Proteome of Cupriavidus metallidurans CH34 in mineral water with and without copper, over days 2 to 4 (rows 1–149 of 299)

Cupriavidus metallidurans CH34 is a soil bacterium and a model for bacterial metal resistance, with many resistance genes carried on two megaplasmids. Cells suspended in mineral water enter a viable-but-nonculturable state after exposure to low levels of copper ions, then regain culturability spontaneously over the following days. Copper-exposed and untreated cells were collected at 2, 3 and 4 days, which falls within the resuscitation phase, and their whole-cell proteomes were compared.

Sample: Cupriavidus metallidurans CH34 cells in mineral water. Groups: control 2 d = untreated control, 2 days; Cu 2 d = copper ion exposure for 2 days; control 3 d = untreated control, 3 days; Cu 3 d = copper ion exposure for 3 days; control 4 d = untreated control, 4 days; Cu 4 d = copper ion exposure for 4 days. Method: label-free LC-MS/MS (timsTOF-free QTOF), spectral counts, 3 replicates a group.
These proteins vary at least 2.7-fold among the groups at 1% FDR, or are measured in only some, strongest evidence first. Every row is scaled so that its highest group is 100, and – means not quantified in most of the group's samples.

- aceA Isocitrase; control 2 d = –, Cu 2 d = 85, control 3 d = 1, Cu 3 d = 100, control 4 d = –, Cu 4 d = 100
- Rmet_0690 Putative amino-acid-binding periplasmic abc transporter protein; control 2 d = 88, Cu 2 d = 5, control 3 d = 100, Cu 3 d = 14, control 4 d = 94, Cu 4 d = 19
- Rmet_0802 Putative ABC-type transporter glycine betaine/L-proline transporter, ATPase subunit, ATPase component: QAT family; control 2 d = 5, Cu 2 d = 94, control 3 d = 2, Cu 3 d = 100, control 4 d = –, Cu 4 d = 90
- ggt Glutathione hydrolase proenzyme; control 2 d = 4, Cu 2 d = 100, control 3 d = 2, Cu 3 d = 76, control 4 d = 1, Cu 4 d = 61
- Rmet_6080 Uncharacterized protein; control 2 d = 9, Cu 2 d = 88, control 3 d = 9, Cu 3 d = 100, control 4 d = 3, Cu 4 d = 80
- phaP Phasin (PHA-granule associated protein); control 2 d = 4, Cu 2 d = 100, control 3 d = 4, Cu 3 d = 77, control 4 d = 3, Cu 4 d = 69
- pilB Type IV pilus assembly protein PilB; control 2 d = 5, Cu 2 d = 100, control 3 d = 7, Cu 3 d = 82, control 4 d = 5, Cu 4 d = 84
- Rmet_5989 Cytochrome c, mono-and diheme variants; control 2 d = 6, Cu 2 d = 100, control 3 d = 7, Cu 3 d = 84, control 4 d = 6, Cu 4 d = 82
- Rmet_0137 Copper chaperone PCu(A)C; control 2 d = 100, Cu 2 d = 27, control 3 d = 96, Cu 3 d = 6, control 4 d = 94, Cu 4 d = 8
- ompP2 Outer membrane protein (Porin involved in diffusion of small hydrophilic molecules); control 2 d = 3, Cu 2 d = 16, control 3 d = 3, Cu 3 d = 79, control 4 d = 2, Cu 4 d = 100
- Rmet_3513 ABC-type transporter, periplasmic component; control 2 d = 65, Cu 2 d = 4, control 3 d = 100, Cu 3 d = 12, control 4 d = 100, Cu 4 d = 8
- coxS Putative carbon monoxide dehydrogenase, 2Fe-2S iron-sulfur small subunit; control 2 d = 84, Cu 2 d = 6, control 3 d = 100, Cu 3 d = 6, control 4 d = 72, Cu 4 d = 6
- Rmet_5012 Cupin_2 domain-containing protein; control 2 d = 99, Cu 2 d = 30, control 3 d = 85, Cu 3 d = 12, control 4 d = 100, Cu 4 d = 6
- metE 5-methyltetrahydropteroyltriglutamate--homocysteine methyltransferase; control 2 d = 18, Cu 2 d = 100, control 3 d = 11, Cu 3 d = 97, control 4 d = 10, Cu 4 d = 92
- Rmet_1150 TRAP dicarboxylate transporter, DctP subunit; control 2 d = 69, Cu 2 d = 100, control 3 d = 18, Cu 3 d = 76, control 4 d = 6, Cu 4 d = 99
- hypD2 Hydrogenase maturation factor; control 2 d = 15, Cu 2 d = 73, control 3 d = 6, Cu 3 d = 93, control 4 d = –, Cu 4 d = 100
- Rmet_2016 Uncharacterized protein; control 2 d = 87, Cu 2 d = 5, control 3 d = 100, Cu 3 d = –, control 4 d = 68, Cu 4 d = –
- Rmet_1644 Metallo-beta-lactamase-like protein; control 2 d = 6, Cu 2 d = 98, control 3 d = 8, Cu 3 d = 93, control 4 d = –, Cu 4 d = 100
- Rmet_0077 Ferritin-like domain-containing protein; control 2 d = 5, Cu 2 d = 100, control 3 d = 7, Cu 3 d = 76, control 4 d = –, Cu 4 d = 100
- Rmet_0218 ABC-type transporter, periplasmic component: HAAT family; control 2 d = 100, Cu 2 d = 10, control 3 d = 99, Cu 3 d = 16, control 4 d = 85, Cu 4 d = 17
- Rmet_1418 Regulator RcnB of Ni and Co efflux; control 2 d = 93, Cu 2 d = 38, control 3 d = 96, Cu 3 d = 22, control 4 d = 100, Cu 4 d = 14
- soxZ Sulfur oxidation protein (SoxZ); control 2 d = 88, Cu 2 d = 5, control 3 d = 91, Cu 3 d = –, control 4 d = 100, Cu 4 d = –
- Rmet_5788 DSBA oxidoreductase; control 2 d = 12, Cu 2 d = 100, control 3 d = 6, Cu 3 d = 68, control 4 d = –, Cu 4 d = 61
- Rmet_2691 AB hydrolase-1 domain-containing protein; control 2 d = 93, Cu 2 d = 27, control 3 d = 90, Cu 3 d = 7, control 4 d = 100, Cu 4 d = –
- pilC Type IV pilus assembly protein PilC; control 2 d = 12, Cu 2 d = 71, control 3 d = 11, Cu 3 d = 100, control 4 d = 6, Cu 4 d = 69
- pilU PilU, Type IV pilus twitching motility protein; control 2 d = –, Cu 2 d = 94, control 3 d = 8, Cu 3 d = 84, control 4 d = 5, Cu 4 d = 100
- oxc Thiamine pyrophosphate enzyme-like TPP binding region; control 2 d = 16, Cu 2 d = 95, control 3 d = 8, Cu 3 d = 90, control 4 d = 4, Cu 4 d = 100
- gdhB Glutamate dehydrogenase; control 2 d = 100, Cu 2 d = 18, control 3 d = 100, Cu 3 d = 19, control 4 d = 94, Cu 4 d = 18
- copA1 CopA multi-Cu(II) oxidase involved in Cu(II)/Cu(I) resistance; control 2 d = 13, Cu 2 d = 25, control 3 d = 17, Cu 3 d = 97, control 4 d = 14, Cu 4 d = 100
- ispG 4-hydroxy-3-methylbut-2-en-1-yl diphosphate synthase (flavodoxin); control 2 d = 16, Cu 2 d = 87, control 3 d = 5, Cu 3 d = 100, control 4 d = 5, Cu 4 d = 65
- pckG Phosphoenolpyruvate carboxykinase; control 2 d = 23, Cu 2 d = 74, control 3 d = 16, Cu 3 d = 94, control 4 d = 18, Cu 4 d = 100
- gst Glutathione S-transferase enzyme with thioredoxin-like domain protein; control 2 d = 11, Cu 2 d = 100, control 3 d = 18, Cu 3 d = 94, control 4 d = 29, Cu 4 d = 83
- Rmet_2547 2OG-FeII_Oxy_3 domain-containing protein; control 2 d = 21, Cu 2 d = 100, control 3 d = 11, Cu 3 d = 75, control 4 d = 10, Cu 4 d = 75
- thyA Thymidylate synthase; control 2 d = 16, Cu 2 d = 62, control 3 d = 15, Cu 3 d = 100, control 4 d = 8, Cu 4 d = 90
- gabD Succinate-semialdehyde dehydrogenase; control 2 d = 20, Cu 2 d = 99, control 3 d = 13, Cu 3 d = 100, control 4 d = 16, Cu 4 d = 94
- Rmet_0109 2-hydroxychromene-2-carboxylate isomerase; control 2 d = 16, Cu 2 d = 89, control 3 d = 16, Cu 3 d = 100, control 4 d = 8, Cu 4 d = 100
- grpE Protein GrpE; control 2 d = 72, Cu 2 d = 20, control 3 d = 100, Cu 3 d = 7, control 4 d = 44, Cu 4 d = 13
- acnB Aconitate hydratase B; control 2 d = 26, Cu 2 d = 97, control 3 d = 24, Cu 3 d = 97, control 4 d = 18, Cu 4 d = 100
- Rmet_4756 17kDa_Anti_2 domain-containing protein; control 2 d = 83, Cu 2 d = 35, control 3 d = 100, Cu 3 d = 21, control 4 d = 100, Cu 4 d = 18
- glnG DNA-binding transcriptional regulator NtrC; control 2 d = 66, Cu 2 d = 8, control 3 d = 72, Cu 3 d = 21, control 4 d = 100, Cu 4 d = 28
- Rmet_1696 DUF2950 domain-containing protein; control 2 d = 100, Cu 2 d = 14, control 3 d = 86, Cu 3 d = 15, control 4 d = 93, Cu 4 d = 11
- pilM Type IV pilus assembly protein PilM; control 2 d = 29, Cu 2 d = 82, control 3 d = 19, Cu 3 d = 76, control 4 d = 9, Cu 4 d = 100
- era GTPase Era; control 2 d = 10, Cu 2 d = 81, control 3 d = 9, Cu 3 d = 75, control 4 d = 9, Cu 4 d = 100
- Rmet_1575 Putative transporter fused subunits of ABC superfamily: ATP-binding components; control 2 d = 21, Cu 2 d = 100, control 3 d = 8, Cu 3 d = 84, control 4 d = 10, Cu 4 d = 71
- rpoS RNA polymerase sigma factor RpoS; control 2 d = 69, Cu 2 d = 73, control 3 d = 32, Cu 3 d = 66, control 4 d = 7, Cu 4 d = 100
- fdhA Formate dehydrogenase alpha subunit (Fe4S4 domain); control 2 d = 100, Cu 2 d = 9, control 3 d = 65, Cu 3 d = 16, control 4 d = 74, Cu 4 d = 26
- lapB Lipopolysaccharide assembly protein B; control 2 d = 47, Cu 2 d = 37, control 3 d = 100, Cu 3 d = 15, control 4 d = 69, Cu 4 d = 7
- ttg2 Putative toluene tolerance family protein; control 2 d = 97, Cu 2 d = 44, control 3 d = 94, Cu 3 d = 24, control 4 d = 100, Cu 4 d = 16
- Rmet_0386 3-hydroxyacyl-CoA dehydrogenase; control 2 d = 15, Cu 2 d = 69, control 3 d = 20, Cu 3 d = 100, control 4 d = 21, Cu 4 d = 83
- Rmet_1868 Peptidyl-prolyl cis-trans isomerase; control 2 d = 95, Cu 2 d = 30, control 3 d = 85, Cu 3 d = 13, control 4 d = 100, Cu 4 d = 13
- Rmet_2452 Ferredoxin--NADP reductase 2; control 2 d = 17, Cu 2 d = 100, control 3 d = 28, Cu 3 d = 94, control 4 d = 21, Cu 4 d = 90
- cfa Cyclopropane-fatty-acyl-phospholipid synthase; control 2 d = 8, Cu 2 d = 100, control 3 d = 9, Cu 3 d = 89, control 4 d = 13, Cu 4 d = 96
- Rmet_3665 M20_dimer domain-containing protein; control 2 d = 61, Cu 2 d = 100, control 3 d = 29, Cu 3 d = 90, control 4 d = 22, Cu 4 d = 84
- Rmet_6076 Uncharacterized protein; control 2 d = 18, Cu 2 d = 71, control 3 d = 10, Cu 3 d = 100, control 4 d = 10, Cu 4 d = 91
- dnaB Replicative DNA helicase; control 2 d = 23, Cu 2 d = 100, control 3 d = 11, Cu 3 d = 99, control 4 d = –, Cu 4 d = 99
- rpsN Small ribosomal subunit protein uS14; control 2 d = 69, Cu 2 d = 93, control 3 d = 13, Cu 3 d = 95, control 4 d = 22, Cu 4 d = 100
- metK S-adenosylmethionine synthase; control 2 d = 30, Cu 2 d = 100, control 3 d = 32, Cu 3 d = 93, control 4 d = 27, Cu 4 d = 91
- ftsK DNA segregation ATPase ftsk/spoIIIE protein; control 2 d = 28, Cu 2 d = 81, control 3 d = 18, Cu 3 d = 100, control 4 d = 12, Cu 4 d = 83
- rplE Large ribosomal subunit protein uL5; control 2 d = 54, Cu 2 d = 100, control 3 d = 35, Cu 3 d = 89, control 4 d = 23, Cu 4 d = 100
- Rmet_3219 Carbohydrate-binding family V/XII; control 2 d = 83, Cu 2 d = 20, control 3 d = 93, Cu 3 d = 21, control 4 d = 100, Cu 4 d = 11
- Rmet_5000 DUF1254 domain-containing protein; control 2 d = 67, Cu 2 d = 13, control 3 d = 94, Cu 3 d = 14, control 4 d = 100, Cu 4 d = 8
- Rmet_3976 ABC-type branched-chain amino acid transport systems, livK-like periplasmic component; control 2 d = 100, Cu 2 d = 82, control 3 d = 96, Cu 3 d = 23, control 4 d = 86, Cu 4 d = 18
- aptA Beta-alanine-pyruvate aminotransferase; control 2 d = 24, Cu 2 d = 85, control 3 d = 24, Cu 3 d = 93, control 4 d = 20, Cu 4 d = 100
- yidC Membrane protein insertase YidC; control 2 d = 91, Cu 2 d = 31, control 3 d = 100, Cu 3 d = 30, control 4 d = 99, Cu 4 d = 28
- rpsA 30S ribosomal protein S1; control 2 d = 58, Cu 2 d = 95, control 3 d = 34, Cu 3 d = 100, control 4 d = 27, Cu 4 d = 96
- bioB Biotin synthase; control 2 d = 29, Cu 2 d = 100, control 3 d = 10, Cu 3 d = 96, control 4 d = –, Cu 4 d = 86
- copB1 CopB outer membrane protein involved in Cu(II)/Cu(I) resistance; control 2 d = 21, Cu 2 d = 32, control 3 d = 25, Cu 3 d = 87, control 4 d = 26, Cu 4 d = 100
- sco2 Cytochrome oxidase assembly protein, Sco1/SenC family; control 2 d = 76, Cu 2 d = 14, control 3 d = 93, Cu 3 d = 20, control 4 d = 100, Cu 4 d = –
- lptA Lipopolysaccharide export system protein LptA; control 2 d = 100, Cu 2 d = 57, control 3 d = 91, Cu 3 d = 15, control 4 d = 88, Cu 4 d = 16
- rplV Large ribosomal subunit protein uL22; control 2 d = 44, Cu 2 d = 88, control 3 d = 17, Cu 3 d = 100, control 4 d = 25, Cu 4 d = 88
- Rmet_3470 Enoyl-CoA hydratase/isomerase; control 2 d = 15, Cu 2 d = 97, control 3 d = 11, Cu 3 d = 100, control 4 d = 11, Cu 4 d = 82
- Rmet_3906 SpoVR family protein; control 2 d = 26, Cu 2 d = 100, control 3 d = 23, Cu 3 d = 77, control 4 d = 13, Cu 4 d = 67
- Rmet_0465 DNA-binding response regulator in two-component regulatory system with Rmet_0464; control 2 d = –, Cu 2 d = 84, control 3 d = 26, Cu 3 d = 89, control 4 d = 11, Cu 4 d = 100
- Rmet_0121 Beta-lactamase-like protein; control 2 d = 22, Cu 2 d = 100, control 3 d = 8, Cu 3 d = 75, control 4 d = 16, Cu 4 d = 88
- cobU Bifunctional adenosylcobalamin biosynthesis protein; control 2 d = 73, Cu 2 d = 28, control 3 d = 100, Cu 3 d = 28, control 4 d = 95, Cu 4 d = 10
- Rmet_4935 Putative H-NS histon-like DNA-binding protein; control 2 d = 83, Cu 2 d = 35, control 3 d = 86, Cu 3 d = 25, control 4 d = 100, Cu 4 d = 7
- metQ DL-methionine transporter subunit periplasmic-binding component of ABC superfamily; control 2 d = 84, Cu 2 d = 92, control 3 d = 88, Cu 3 d = 26, control 4 d = 100, Cu 4 d = 23
- Rmet_3471 Uncharacterized protein; control 2 d = 100, Cu 2 d = 84, control 3 d = 68, Cu 3 d = 11, control 4 d = 79, Cu 4 d = –
- rplQ Large ribosomal subunit protein bL17; control 2 d = 45, Cu 2 d = 91, control 3 d = 30, Cu 3 d = 86, control 4 d = 33, Cu 4 d = 100
- rpsM Small ribosomal subunit protein uS13; control 2 d = 56, Cu 2 d = 100, control 3 d = 27, Cu 3 d = 89, control 4 d = 21, Cu 4 d = 87
- rplK Large ribosomal subunit protein uL11; control 2 d = 63, Cu 2 d = 100, control 3 d = 34, Cu 3 d = 81, control 4 d = 18, Cu 4 d = 86
- minE Cell division topological specificity factor; control 2 d = 25, Cu 2 d = 100, control 3 d = 21, Cu 3 d = 90, control 4 d = 17, Cu 4 d = 65
- Rmet_1595 DUF4136 domain-containing protein; control 2 d = 59, Cu 2 d = 14, control 3 d = 71, Cu 3 d = 21, control 4 d = 100, Cu 4 d = 25
- Rmet_1640 ABC-type transporter, periplasmic component possible urea/short-chain amide ABC transporter up with Au; control 2 d = 52, Cu 2 d = 58, control 3 d = 79, Cu 3 d = 30, control 4 d = 100, Cu 4 d = 15
- Rmet_1706 Surface antigen domain-containing protein; control 2 d = 100, Cu 2 d = 35, control 3 d = 80, Cu 3 d = 15, control 4 d = 85, Cu 4 d = 10
- putA Bifunctional protein PutA; control 2 d = 89, Cu 2 d = 25, control 3 d = 96, Cu 3 d = 29, control 4 d = 100, Cu 4 d = 23
- serC Phosphoserine aminotransferase; control 2 d = 23, Cu 2 d = 100, control 3 d = 21, Cu 3 d = 86, control 4 d = 19, Cu 4 d = 99
- Rmet_4200 Lipoprotein; control 2 d = 99, Cu 2 d = 17, control 3 d = 100, Cu 3 d = 31, control 4 d = 81, Cu 4 d = 21
- rpsD Small ribosomal subunit protein uS4; control 2 d = 46, Cu 2 d = 90, control 3 d = 23, Cu 3 d = 91, control 4 d = 27, Cu 4 d = 100
- Rmet_5623 Peptidyl-prolyl cis-trans isomerase; control 2 d = 84, Cu 2 d = 57, control 3 d = 100, Cu 3 d = 30, control 4 d = 91, Cu 4 d = 20
- Rmet_4747 CREA signal peptide protein; control 2 d = 97, Cu 2 d = 20, control 3 d = 100, Cu 3 d = 28, control 4 d = 93, Cu 4 d = 10
- rpmA Large ribosomal subunit protein bL27; control 2 d = 69, Cu 2 d = 100, control 3 d = 16, Cu 3 d = 71, control 4 d = 16, Cu 4 d = 58
- tctC Periplasmic tricarboxylate binding receptor (TctC); control 2 d = 100, Cu 2 d = 23, control 3 d = 97, Cu 3 d = 46, control 4 d = 89, Cu 4 d = 50
- rplW Large ribosomal subunit protein uL23; control 2 d = 50, Cu 2 d = 98, control 3 d = 33, Cu 3 d = 100, control 4 d = 19, Cu 4 d = 90
- rplI Large ribosomal subunit protein bL9; control 2 d = 43, Cu 2 d = 100, control 3 d = 33, Cu 3 d = 90, control 4 d = 25, Cu 4 d = 89
- Rmet_5664 DUF3761 domain-containing protein; control 2 d = 97, Cu 2 d = 45, control 3 d = 96, Cu 3 d = 11, control 4 d = 100, Cu 4 d = 20
- livK1 Leucine/isoleucine/valine transporter subunit, periplasmic-binding component of ABC superfamily; control 2 d = 93, Cu 2 d = 41, control 3 d = 98, Cu 3 d = 33, control 4 d = 100, Cu 4 d = 31
- Rmet_4196 2-hydroxychromene-2-carboxylate isomerase; control 2 d = 47, Cu 2 d = 93, control 3 d = 27, Cu 3 d = 99, control 4 d = 14, Cu 4 d = 100
- Rmet_1704 Gly-zipper_YMGG domain-containing protein; control 2 d = 100, Cu 2 d = 32, control 3 d = 92, Cu 3 d = 20, control 4 d = 82, Cu 4 d = 13
- Rmet_5352 Uncharacterized protein; control 2 d = 96, Cu 2 d = 31, control 3 d = 100, Cu 3 d = 20, control 4 d = 73, Cu 4 d = 21
- rpoZ DNA-directed RNA polymerase subunit omega; control 2 d = 62, Cu 2 d = 100, control 3 d = 38, Cu 3 d = 60, control 4 d = 10, Cu 4 d = 90
- Rmet_4872 BON domain-containing protein; control 2 d = 30, Cu 2 d = 95, control 3 d = 10, Cu 3 d = 100, control 4 d = –, Cu 4 d = 100
- fadA Acetyl-CoA C-acyltransferase; control 2 d = 13, Cu 2 d = 72, control 3 d = 19, Cu 3 d = 98, control 4 d = 24, Cu 4 d = 100
- phnW 2-aminoethylphosphonate--pyruvate transaminase; control 2 d = 12, Cu 2 d = 92, control 3 d = 16, Cu 3 d = 100, control 4 d = 16, Cu 4 d = 87
- cbiA Cobyrinic acid a,c-diamide synthase; control 2 d = 34, Cu 2 d = 94, control 3 d = 15, Cu 3 d = 97, control 4 d = –, Cu 4 d = 100
- Rmet_2966 Response regulator containing an atypical phosphorylation pocket; control 2 d = 25, Cu 2 d = 87, control 3 d = 29, Cu 3 d = 89, control 4 d = 21, Cu 4 d = 100
- accA Acetyl-coenzyme A carboxylase carboxyl transferase subunit alpha; control 2 d = 36, Cu 2 d = 100, control 3 d = 29, Cu 3 d = 92, control 4 d = 27, Cu 4 d = 98
- ydhD Glutaredoxin; control 2 d = 18, Cu 2 d = 100, control 3 d = 25, Cu 3 d = 89, control 4 d = 18, Cu 4 d = 80
- cbbJ1 Triosephosphate isomerase; control 2 d = 21, Cu 2 d = 53, control 3 d = 19, Cu 3 d = 100, control 4 d = 14, Cu 4 d = 95
- Rmet_4688 Uncharacterized protein; control 2 d = 100, Cu 2 d = 13, control 3 d = 77, Cu 3 d = 19, control 4 d = 93, Cu 4 d = 18
- rplD Large ribosomal subunit protein uL4; control 2 d = 45, Cu 2 d = 100, control 3 d = 37, Cu 3 d = 96, control 4 d = 26, Cu 4 d = 96
- dat D-amino-acid transaminase, aminotransferase class IV ( D-alanine transaminase); control 2 d = 98, Cu 2 d = 31, control 3 d = 91, Cu 3 d = 26, control 4 d = 100, Cu 4 d = 42
- Rmet_4957 AB hydrolase-1 domain-containing protein; control 2 d = 94, Cu 2 d = 30, control 3 d = 67, Cu 3 d = 22, control 4 d = 100, Cu 4 d = 11
- copI Blue (Type 1) copper domain protein, CopI putative oxido-reductase protein involved in Cu(II)/Cu(I) resistance; control 2 d = 10, Cu 2 d = 18, control 3 d = –, Cu 3 d = 85, control 4 d = 9, Cu 4 d = 100
- rpsG Small ribosomal subunit protein uS7; control 2 d = 60, Cu 2 d = 91, control 3 d = 34, Cu 3 d = 95, control 4 d = 33, Cu 4 d = 100
- rpsO Small ribosomal subunit protein uS15; control 2 d = 59, Cu 2 d = 100, control 3 d = 35, Cu 3 d = 93, control 4 d = 28, Cu 4 d = 88
- ffh Signal recognition particle protein; control 2 d = 46, Cu 2 d = 65, control 3 d = 35, Cu 3 d = 100, control 4 d = 17, Cu 4 d = 91
- gloB Hydroxyacylglutathione hydrolase; control 2 d = 11, Cu 2 d = 85, control 3 d = 14, Cu 3 d = 100, control 4 d = 19, Cu 4 d = 74
- katA Catalase; control 2 d = 27, Cu 2 d = 90, control 3 d = 25, Cu 3 d = 90, control 4 d = 28, Cu 4 d = 100
- rplT Large ribosomal subunit protein bL20; control 2 d = 59, Cu 2 d = 92, control 3 d = 34, Cu 3 d = 91, control 4 d = 29, Cu 4 d = 100
- ampC Beta-lactamase; control 2 d = 63, Cu 2 d = 31, control 3 d = 64, Cu 3 d = 11, control 4 d = 100, Cu 4 d = –
- Rmet_1183 Conserved hypothetical signal peptide protein; control 2 d = 100, Cu 2 d = 26, control 3 d = 54, Cu 3 d = 14, control 4 d = 33, Cu 4 d = 11
- Rmet_5578 PepSY domain-containing protein; control 2 d = 41, Cu 2 d = 100, control 3 d = 30, Cu 3 d = 68, control 4 d = 11, Cu 4 d = 80
- fbp2 Fructose-1,6-bisphosphatase class 1 2; control 2 d = 34, Cu 2 d = 73, control 3 d = 40, Cu 3 d = 96, control 4 d = 31, Cu 4 d = 100
- Rmet_0176 Soluble lytic murein transglycosylase; control 2 d = 63, Cu 2 d = 99, control 3 d = 31, Cu 3 d = 100, control 4 d = 22, Cu 4 d = 92
- betA2 Choline dehydrogenase, a flavoprotein; control 2 d = 97, Cu 2 d = 36, control 3 d = 97, Cu 3 d = 41, control 4 d = 100, Cu 4 d = 29
- Rmet_3902 Putative short-chain dehydrogenase; control 2 d = 19, Cu 2 d = 100, control 3 d = 10, Cu 3 d = 96, control 4 d = 36, Cu 4 d = 95
- rplF Large ribosomal subunit protein uL6; control 2 d = 62, Cu 2 d = 87, control 3 d = 41, Cu 3 d = 93, control 4 d = 32, Cu 4 d = 100
- ttg2D ABC-type transporter, auxilary periplasmic component involved in toluene tolerance; control 2 d = 82, Cu 2 d = 100, control 3 d = 73, Cu 3 d = 26, control 4 d = 68, Cu 4 d = 24
- Rmet_3283 ResB-like cytochrome c maturation protein; control 2 d = 25, Cu 2 d = 100, control 3 d = 17, Cu 3 d = 68, control 4 d = 16, Cu 4 d = 67
- pilA Type IV pilus structural subunit PilA; control 2 d = 43, Cu 2 d = 94, control 3 d = 34, Cu 3 d = 100, control 4 d = 26, Cu 4 d = 90
- arp3 Ankyrin repeat protein (ANK); control 2 d = 100, Cu 2 d = 18, control 3 d = 94, Cu 3 d = 28, control 4 d = 84, Cu 4 d = 7
- clpA ATPase and specificity subunit of ClpA-ClpP ATP-dependent serine protease, chaperone activity; control 2 d = 47, Cu 2 d = 100, control 3 d = 31, Cu 3 d = 76, control 4 d = 13, Cu 4 d = 91
- cysN Sulfate adenylyltransferase; control 2 d = –, Cu 2 d = 71, control 3 d = 9, Cu 3 d = 100, control 4 d = 15, Cu 4 d = 71
- edd Phosphogluconate dehydratase; control 2 d = 32, Cu 2 d = 93, control 3 d = 31, Cu 3 d = 100, control 4 d = 31, Cu 4 d = 83
- rplN Large ribosomal subunit protein uL14; control 2 d = 59, Cu 2 d = 90, control 3 d = 33, Cu 3 d = 97, control 4 d = 40, Cu 4 d = 100
- Rmet_3208 Putative saccharopine dehydrogenase (NADP+,L-glutamate-forming); control 2 d = 12, Cu 2 d = 100, control 3 d = –, Cu 3 d = 82, control 4 d = 11, Cu 4 d = 99
- pal Peptidoglycan-associated protein; control 2 d = 88, Cu 2 d = 42, control 3 d = 92, Cu 3 d = 40, control 4 d = 100, Cu 4 d = 36
- Rmet_0372 Import inner membrane translocase, subunit Tim44; control 2 d = 33, Cu 2 d = 100, control 3 d = 39, Cu 3 d = 87, control 4 d = 30, Cu 4 d = 85
- rpoX Sigma 54 modulation protein, ribosome-associated; control 2 d = 22, Cu 2 d = 100, control 3 d = –, Cu 3 d = 71, control 4 d = –, Cu 4 d = 75
- dsbA Thiol:disulfide interchange protein; control 2 d = 98, Cu 2 d = 70, control 3 d = 88, Cu 3 d = 41, control 4 d = 100, Cu 4 d = 33
- murA UDP-N-acetylglucosamine 1-carboxyvinyltransferase; control 2 d = 49, Cu 2 d = 84, control 3 d = 36, Cu 3 d = 86, control 4 d = 29, Cu 4 d = 100
- Rmet_4745 Short-chain dehydrogenase/reductase SDR; control 2 d = 21, Cu 2 d = 100, control 3 d = 23, Cu 3 d = 99, control 4 d = 19, Cu 4 d = 88
- ftsZ Cell division protein FtsZ; control 2 d = 13, Cu 2 d = 52, control 3 d = –, Cu 3 d = 100, control 4 d = –, Cu 4 d = 69
- Rmet_4574 Acyl-CoA dehydrogenase protein; control 2 d = 16, Cu 2 d = 88, control 3 d = 22, Cu 3 d = 100, control 4 d = 12, Cu 4 d = 91
- rnk Regulator of nucleoside diphosphate kinase; control 2 d = 28, Cu 2 d = 94, control 3 d = 19, Cu 3 d = 75, control 4 d = 29, Cu 4 d = 100
- rplS Large ribosomal subunit protein bL19; control 2 d = 57, Cu 2 d = 96, control 3 d = 41, Cu 3 d = 93, control 4 d = 34, Cu 4 d = 100
- Rmet_1707 PPK2 domain-containing protein; control 2 d = 81, Cu 2 d = 28, control 3 d = 86, Cu 3 d = 33, control 4 d = 100, Cu 4 d = 39
- Rmet_2668 AAA domain-containing protein; control 2 d = 46, Cu 2 d = 89, control 3 d = 31, Cu 3 d = 100, control 4 d = 12, Cu 4 d = 90

Copper-exposed cells carry much more of the glyoxylate-shunt enzyme isocitrate lyase (aceA), which was not detected in the 2-day and 4-day controls. They also show more PHA-granule phasin and more type IV pilus assembly proteins (PilB, PilC, PilU), and the multicopper oxidase CopA1 and the efflux pump SilA rise by days 3 and 4. Several periplasmic ABC transporter components and a PCu(A)C copper chaperone are instead higher in the controls; values are spectral counts and therefore only semi-quantitative.